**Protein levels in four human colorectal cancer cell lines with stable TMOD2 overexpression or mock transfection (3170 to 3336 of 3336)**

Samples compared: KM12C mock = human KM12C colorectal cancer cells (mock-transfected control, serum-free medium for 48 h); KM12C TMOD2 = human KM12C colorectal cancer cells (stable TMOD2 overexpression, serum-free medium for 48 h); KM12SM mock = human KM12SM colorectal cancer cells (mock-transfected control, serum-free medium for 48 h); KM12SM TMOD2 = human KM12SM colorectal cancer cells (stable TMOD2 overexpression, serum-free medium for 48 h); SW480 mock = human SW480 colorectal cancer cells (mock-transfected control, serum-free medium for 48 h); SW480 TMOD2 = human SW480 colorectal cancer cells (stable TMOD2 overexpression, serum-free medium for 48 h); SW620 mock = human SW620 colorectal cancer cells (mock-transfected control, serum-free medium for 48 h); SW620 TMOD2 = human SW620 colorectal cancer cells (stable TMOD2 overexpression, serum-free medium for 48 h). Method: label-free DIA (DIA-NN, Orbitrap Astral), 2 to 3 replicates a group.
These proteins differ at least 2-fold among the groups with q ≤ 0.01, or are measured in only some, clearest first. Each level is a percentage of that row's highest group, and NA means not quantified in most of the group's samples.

gene,accession,description,KM12C mock,KM12C TMOD2,KM12SM mock,KM12SM TMOD2,SW480 mock,SW480 TMOD2,SW620 mock,SW620 TMOD2
WDR73,Q6P4I2,Integrator complex assembly factor WDR73,100,90,62,56,56,50,64,65
ASB6,Q9NWX5,Ankyrin repeat and SOCS box protein 6,85,78,83,70,100,82,44,57
ZNF207,O43670,BUB3-interacting and GLEBS motif-containing protein ZNF207,55,62,62,47,100,81,64,58
TARS3,A2RTX5,"Threonine--tRNA ligase 2, cytoplasmic",100,80,37,42,84,47,61,46
PRDM16,Q9HAZ2,Histone-lysine N-methyltransferase PRDM16,86,100,82,97,57,50,70,93
DES,P17661,Desmin,NA,NA,72,NA,40,100,NA,NA
GLS2,Q9UI32,"Glutaminase liver isoform, mitochondrial",40,50,52,41,82,64,57,100
TOR3A,Q9H497,Torsin-3A,60,70,46,54,69,58,100,99
CCDC137,Q6PK04,Coiled-coil domain-containing protein 137,59,63,55,42,67,89,93,100
DMXL2,Q8TDJ6,DmX-like protein 2,61,52,100,96,55,48,36,51
VPS45,Q9NRW7,Vacuolar protein sorting-associated protein 45,81,86,75,86,100,89,68,50
IQGAP3,Q86VI3,Ras GTPase-activating-like protein IQGAP3,52,47,80,63,100,74,53,54
SMURF2,Q9HAU4,E3 ubiquitin-protein ligase SMURF2,40,NA,NA,41,100,98,42,46
CEP55,Q53EZ4,Centrosomal protein of 55 kDa,41,42,100,82,71,87,51,52
CRYBG2,Q8N1P7,Beta/gamma crystallin domain-containing protein 2,NA,NA,NA,NA,77,42,99,100
DHCR24,Q15392,Delta(24)-sterol reductase,84,92,100,81,88,93,49,74
PTP4A2,Q12974,Protein tyrosine phosphatase type IVA 2,53,51,40,65,54,43,60,100
RPRD1A,Q96P16,Regulation of nuclear pre-mRNA domain-containing protein 1A,100,76,74,62,44,79,63,64
CCNK,O75909,Cyclin-K,58,40,68,100,94,84,89,57
GGA2,Q9UJY4,ADP-ribosylation factor-binding protein GGA2,64,71,100,92,63,49,85,95
KMT2A,Q03164,Histone-lysine N-methyltransferase 2A,40,47,70,67,100,97,86,89
ANKMY2,Q8IV38,Ankyrin repeat and MYND domain-containing protein 2,66,66,100,73,39,54,55,37
HTRA2,O43464,"Serine protease HTRA2, mitochondrial",84,88,82,85,100,88,50,53
CDK17,Q00537,Cyclin-dependent kinase 17,72,45,100,52,86,86,52,42
FAM120C,Q9NX05,Constitutive coactivator of PPAR-gamma-like protein 2,NA,37,100,97,67,94,85,89
GALNT10,Q86SR1,Polypeptide N-acetylgalactosaminyltransferase 10,94,74,70,100,39,55,NA,NA
TNFRSF10B,O14763,Tumor necrosis factor receptor superfamily member 10B,60,64,100,52,58,54,38,40
XPO6,Q96QU8,Exportin-6,48,64,100,83,62,65,98,87
DDX12P,Q92771,Putative ATP-dependent DNA helicase DDX12,39,NA,38,48,90,100,69,91
FARP1,Q9Y4F1,"FERM, ARHGEF and pleckstrin domain-containing protein 1",48,49,57,82,58,69,89,100
TRPS1,Q9UHF7,Zinc finger transcription factor Trps1,58,42,67,100,NA,NA,NA,NA
EP300,Q09472,Histone acetyltransferase p300,65,72,53,49,74,62,100,97
SIPA1L1,O43166,Signal-induced proliferation-associated 1-like protein 1,92,92,84,60,100,88,48,58
MASTL,Q96GX5,Serine/threonine-protein kinase greatwall,61,61,100,60,58,59,39,58
DCAF5,Q96JK2,DDB1- and CUL4-associated factor 5,74,59,38,66,79,100,91,72
VKORC1,Q9BQB6,Vitamin K epoxide reductase complex subunit 1,37,71,100,38,47,43,70,86
CENPS,Q8N2Z9,Centromere protein S,50,45,63,36,81,68,97,100
ISCA1,Q9BUE6,"Iron-sulfur cluster assembly 1 homolog, mitochondrial",77,83,100,63,58,46,48,84
SNAP25,P60880,Synaptosomal-associated protein 25,NA,NA,NA,NA,43,100,NA,NA
PAK6,Q9NQU5,Serine/threonine-protein kinase PAK 6,81,100,93,76,50,42,NA,37
SMYD3,Q9H7B4,Histone-lysine N-methyltransferase SMYD3,78,80,87,100,71,46,73,87
HOMER1,Q86YM7,Homer protein homolog 1,76,65,91,100,40,43,63,72
MIEF1,Q9NQG6,Mitochondrial dynamics protein MIEF1,62,62,57,40,51,63,100,68
TRAF2,Q12933,TNF receptor-associated factor 2,60,59,74,46,100,86,54,50
SUFU,Q9UMX1,Suppressor of fused homolog,62,50,49,46,83,100,45,36
MRPL23,Q16540,Large ribosomal subunit protein uL23m,100,67,56,61,49,50,81,89
TBC1D2B,Q9UPU7,TBC1 domain family member 2B,39,52,42,52,85,100,82,91
STK3,Q13188,Serine/threonine-protein kinase 3,42,41,95,63,50,100,86,72
UBIAD1,Q9Y5Z9,UbiA prenyltransferase domain-containing protein 1,100,75,86,78,100,59,38,43
GUK1,Q16774,Guanylate kinase,100,69,69,71,44,49,66,65
MFN1,Q8IWA4,Mitofusin-1,57,62,100,82,55,58,48,43
FKBP8,Q14318,Peptidyl-prolyl cis-trans isomerase FKBP8,54,75,100,69,47,60,60,59
PRKD3,O94806,Serine/threonine-protein kinase D3,68,79,60,70,99,100,51,41
UCHL3,P15374,Ubiquitin carboxyl-terminal hydrolase isozyme L3,43,56,39,46,62,56,100,78
SLC9A1,P19634,Sodium/hydrogen exchanger 1,99,100,86,46,66,NA,71,76
LRP8,Q14114,Low-density lipoprotein receptor-related protein 8,70,74,93,41,100,96,49,46
RPL37,P61927,Large ribosomal subunit protein eL37,100,69,78,73,48,64,96,79
VLDLR,P98155,Very low-density lipoprotein receptor,44,57,100,62,87,80,NA,NA
TANC2,Q9HCD6,Protein TANC2,61,50,54,52,60,48,83,100
HPS3,Q969F9,BLOC-2 complex member HPS3,42,51,80,57,88,100,90,74
ANAPC10,Q9UM13,Anaphase-promoting complex subunit 10,40,46,76,56,86,78,74,100
TDP1,Q9NUW8,Tyrosyl-DNA phosphodiesterase 1,55,44,58,80,100,90,63,59
MRPL30,Q8TCC3,Large ribosomal subunit protein uL30m,100,64,53,58,61,41,57,78
LGR4,Q9BXB1,Leucine-rich repeat-containing G-protein coupled receptor 4,87,100,45,40,NA,NA,NA,NA
VPS8,Q8N3P4,Vacuolar protein sorting-associated protein 8 homolog,61,48,55,53,94,100,76,81
TRUB2,O95900,"Pseudouridylate synthase TRUB2, mitochondrial",41,60,38,49,80,78,74,100
PDK1,Q15118,"[Pyruvate dehydrogenase (acetyl-transferring)] kinase isozyme 1, mitochondrial",100,83,57,87,47,53,67,57
UTP15,Q8TED0,U3 small nucleolar RNA-associated protein 15 homolog,58,80,84,47,78,76,100,59
KPNA3,O00505,Importin subunit alpha-4,38,71,42,57,77,100,87,49
UBTD1,Q9HAC8,Ubiquitin domain-containing protein 1,40,54,47,54,81,100,95,89
HEBP1,Q9NRV9,Heme-binding protein 1,54,100,52,62,54,55,47,57
AGPAT1,Q99943,1-acyl-sn-glycerol-3-phosphate acyltransferase alpha,51,52,65,51,46,56,83,100
ZC3H7A,Q8IWR0,Zinc finger CCCH domain-containing protein 7A,76,88,87,100,44,50,61,67
TRIM65,Q6PJ69,E3 ubiquitin-protein ligase TRIM65,40,54,56,73,82,65,84,100
MAP2K7,O14733,Dual specificity mitogen-activated protein kinase kinase 7,100,87,44,62,80,68,39,42
NDUFB11,Q9NX14,"NADH dehydrogenase [ubiquinone] 1 beta subcomplex subunit 11, mitochondrial",57,100,63,41,56,67,64,60
AGRN,O00468,Agrin,87,98,49,54,100,91,93,76
SETD2,Q9BYW2,Histone-lysine N-methyltransferase SETD2,51,42,54,56,100,67,79,84
RANBP10,Q6VN20,Ran-binding protein 10,48,61,62,61,65,65,100,94
EPM2AIP1,Q7L775,EPM2A-interacting protein 1,NA,NA,NA,NA,100,87,62,39
TMEM192,Q8IY95,Transmembrane protein 192,55,46,53,60,58,81,91,100
SLC7A6,Q92536,Y+L amino acid transporter 2,65,48,51,72,89,94,100,77
MIER1,Q8N108,Mesoderm induction early response protein 1,72,95,76,91,49,54,97,100
TBPL1,P62380,TATA box-binding protein-like 1,54,46,69,49,78,40,100,63
MELK,Q14680,Maternal embryonic leucine zipper kinase,50,58,60,54,77,100,50,50
DPY19L4,Q7Z388,Probable C-mannosyltransferase DPY19L4,54,41,39,63,87,100,81,99
CSRP3,P50461,Cysteine and glycine-rich protein 3,84,73,74,47,100,82,61,51
AFF4,Q9UHB7,AF4/FMR2 family member 4,59,49,59,46,100,99,84,79
HIRA,P54198,Protein HIRA,67,100,67,95,48,47,96,94
SAP30L,Q9HAJ7,Histone deacetylase complex subunit SAP30L,100,84,49,88,80,86,40,41
SLAIN2,Q9P270,SLAIN motif-containing protein 2,87,93,100,45,62,94,84,99
PAIP2,Q9BPZ3,Polyadenylate-binding protein-interacting protein 2,56,100,50,43,78,70,58,73
COMMD9,Q9P000,COMM domain-containing protein 9,67,61,42,61,80,75,90,100
ZBTB8OS,Q8IWT0,Protein archease,75,87,100,57,81,95,46,44
OS9,Q13438,Protein OS-9,77,100,47,72,64,70,65,56
SLC7A6OS,Q96CW6,Probable RNA polymerase II nuclear localization protein SLC7A6OS,65,85,50,59,60,61,100,98
TRIM14,Q14142,Tripartite motif-containing protein 14,82,100,40,42,50,55,64,79
IMP4,Q96G21,U3 small nucleolar ribonucleoprotein protein IMP4,94,87,100,47,65,76,71,80
CFAP36,Q96G28,Cilia- and flagella-associated protein 36,54,47,96,47,100,98,97,59
ATP6V1D,Q9Y5K8,V-type proton ATPase subunit D,59,48,75,95,100,96,61,68
MED22,Q15528,Mediator of RNA polymerase II transcription subunit 22,48,64,48,67,74,78,100,96
JMY,Q8N9B5,Junction-mediating and -regulatory protein,59,47,100,75,64,63,54,48
NEU1,Q99519,Sialidase-1,100,85,65,76,59,49,68,50
KIF3A,Q9Y496,Kinesin-like protein KIF3A,71,71,93,100,69,87,50,55
BARGIN,Q6ZT62,Bargin,47,54,58,59,63,100,48,52
SPINT2,O43291,Kunitz-type protease inhibitor 2,79,81,100,47,74,100,64,42
ALKBH4,Q9NXW9,Alpha-ketoglutarate-dependent dioxygenase alkB homolog 4,57,55,45,45,92,100,67,40
NFXL1,Q6ZNB6,NF-X1-type zinc finger protein NFXL1,86,80,61,53,52,43,100,74
SPTY2D1,Q68D10,Protein SPT2 homolog,46,58,52,86,44,57,100,95
ULK3,Q6PHR2,Serine/threonine-protein kinase ULK3,100,84,66,73,60,78,41,50
WDR53,Q7Z5U6,WD repeat-containing protein 53,51,43,86,NA,75,100,51,62
YTHDC1,Q96MU7,YTH domain-containing protein 1,43,81,99,58,72,100,77,73
PDCD2,Q16342,Programmed cell death protein 2,61,59,52,52,95,61,100,45
SOS1,Q07889,Son of sevenless homolog 1,100,81,55,63,50,50,52,57
CYTH2,Q99418,Cytohesin-2,88,65,91,58,82,100,46,62
TRIM26,Q12899,Tripartite motif-containing protein 26,54,65,44,45,56,86,100,96
NCBP2AS2,Q69YL0,Protein NCBP2AS2,100,99,92,64,86,56,49,56
KATNB1,Q9BVA0,Katanin p80 WD40 repeat-containing subunit B1,56,48,87,100,62,64,79,66
MT-ATP6,P00846,ATP synthase F(0) complex subunit a,79,100,79,98,53,50,59,68
MIGA2,Q7L4E1,Mitoguardin 2,64,63,87,75,100,66,53,45
PWP1,Q13610,Periodic tryptophan protein 1 homolog,100,71,71,94,78,54,50,59
CAMKK2,Q96RR4,Calcium/calmodulin-dependent protein kinase kinase 2,89,72,94,89,46,58,98,100
ITGA5,P08648,Integrin alpha-5,NA,NA,NA,NA,71,100,43,47
TYSND1,Q2T9J0,Peroxisomal leader peptide-processing protease,52,43,65,83,57,59,100,94
GLB1L2,Q8IW92,Beta-galactosidase-1-like protein 2,59,46,60,100,69,61,83,82
ZFP36L1,Q07352,mRNA decay activator protein ZFP36L1,NA,NA,48,NA,100,77,53,60
CHMP3,Q9Y3E7,Charged multivesicular body protein 3,100,73,42,88,95,69,59,48
STX16,O14662,Syntaxin-16,45,67,75,45,100,74,64,60
COX19,Q49B96,Cytochrome c oxidase assembly protein COX19,70,100,85,97,75,73,58,50
PRKAB1,Q9Y478,5'-AMP-activated protein kinase subunit beta-1,100,89,98,75,47,52,62,70
PVR,P15151,Poliovirus receptor,97,88,81,88,95,100,88,46
ZNF830,Q96NB3,Zinc finger protein 830,45,74,53,47,74,91,100,79
SLC5A6,Q9Y289,Sodium-dependent multivitamin transporter,55,63,58,44,90,100,47,46
DGCR8,Q8WYQ5,Microprocessor complex subunit DGCR8,95,85,44,62,61,72,93,100
CARNMT1,Q8N4J0,Carnosine N-methyltransferase,69,75,100,66,99,85,47,92
CXXC1,Q9P0U4,CXXC-type zinc finger protein 1,45,65,54,56,100,81,76,100
FAM83G,A6ND36,Protein FAM83G,100,97,93,76,64,67,61,44
ELAVL2,Q12926,ELAV-like protein 2,NA,NA,NA,NA,47,53,100,82
MEST,Q5EB52,Mesoderm-specific transcript homolog protein,58,51,49,45,99,100,62,71
AAGAB,Q6PD74,Alpha- and gamma-adaptin-binding protein p34,72,100,49,62,73,71,88,69
ZNF316,A6NFI3,Zinc finger protein 316,67,76,48,76,100,100,83,58
MTR,Q99707,Methionine synthase,82,100,48,77,62,74,64,96
ZBTB7A,O95365,Zinc finger and BTB domain-containing protein 7A,68,71,100,76,65,86,52,48
SLC39A14,Q15043,Metal cation symporter ZIP14,51,64,53,55,51,50,93,100
FBXO11,Q86XK2,F-box only protein 11,49,44,NA,79,95,100,44,46
SYNJ1,O43426,Synaptojanin-1,51,68,50,49,97,100,44,57
WDR45B,Q5MNZ6,WD repeat domain phosphoinositide-interacting protein 3,58,65,74,100,71,49,80,67
PHF8,Q9UPP1,Histone lysine demethylase PHF8,62,64,48,69,67,69,84,100
NCDN,Q9UBB6,Neurochondrin,71,80,95,49,69,61,89,100
ZFC3H1,O60293,Zinc finger C3H1 domain-containing protein,49,71,51,64,96,90,100,99
UROD,P06132,Uroporphyrinogen decarboxylase,100,81,80,49,70,49,82,94
HNRNPDL,O14979,Heterogeneous nuclear ribonucleoprotein D-like,69,67,65,53,47,52,100,63
IMPACT,Q9P2X3,Protein IMPACT,100,72,51,50,77,55,66,70
TAPT1,Q6NXT6,Transmembrane anterior posterior transformation protein 1 homolog,97,94,71,57,46,54,100,89
MAPK8,P45983,Mitogen-activated protein kinase 8,85,68,100,90,50,73,57,83
TRPV2,Q9Y5S1,Transient receptor potential cation channel subfamily V member 2,NA,NA,NA,NA,82,60,49,100
CENPC,Q03188,Centromere protein C,59,87,100,48,66,97,78,88
TRIM41,Q8WV44,E3 ubiquitin-protein ligase TRIM41,100,50,48,85,80,77,63,67
PRCC,Q92733,Proline-rich protein PRCC,64,85,73,49,66,61,100,74
NKIRAS2,Q9NYR9,NF-kappa-B inhibitor-interacting Ras-like protein 2,100,99,56,87,64,49,75,52
DPAGT1,Q9H3H5,UDP-N-acetylglucosamine--dolichyl-phosphate N-acetylglucosaminephosphotransferase,75,97,100,98,50,60,51,61
ZNF687,Q8N1G0,Zinc finger protein 687,48,56,68,63,78,100,62,70
SHKBP1,Q8TBC3,SH3KBP1-binding protein 1,82,93,73,82,89,100,50,60
DCP2,Q8IU60,m7GpppN-mRNA hydrolase,49,71,60,97,56,52,100,62
CEP290,O15078,Centrosomal protein of 290 kDa,50,68,53,49,91,100,91,62
SIRT2,Q8IXJ6,NAD-dependent protein deacetylase sirtuin-2,96,100,99,89,49,97,49,69
RNF31,Q96EP0,E3 ubiquitin-protein ligase RNF31,98,100,75,67,68,49,80,88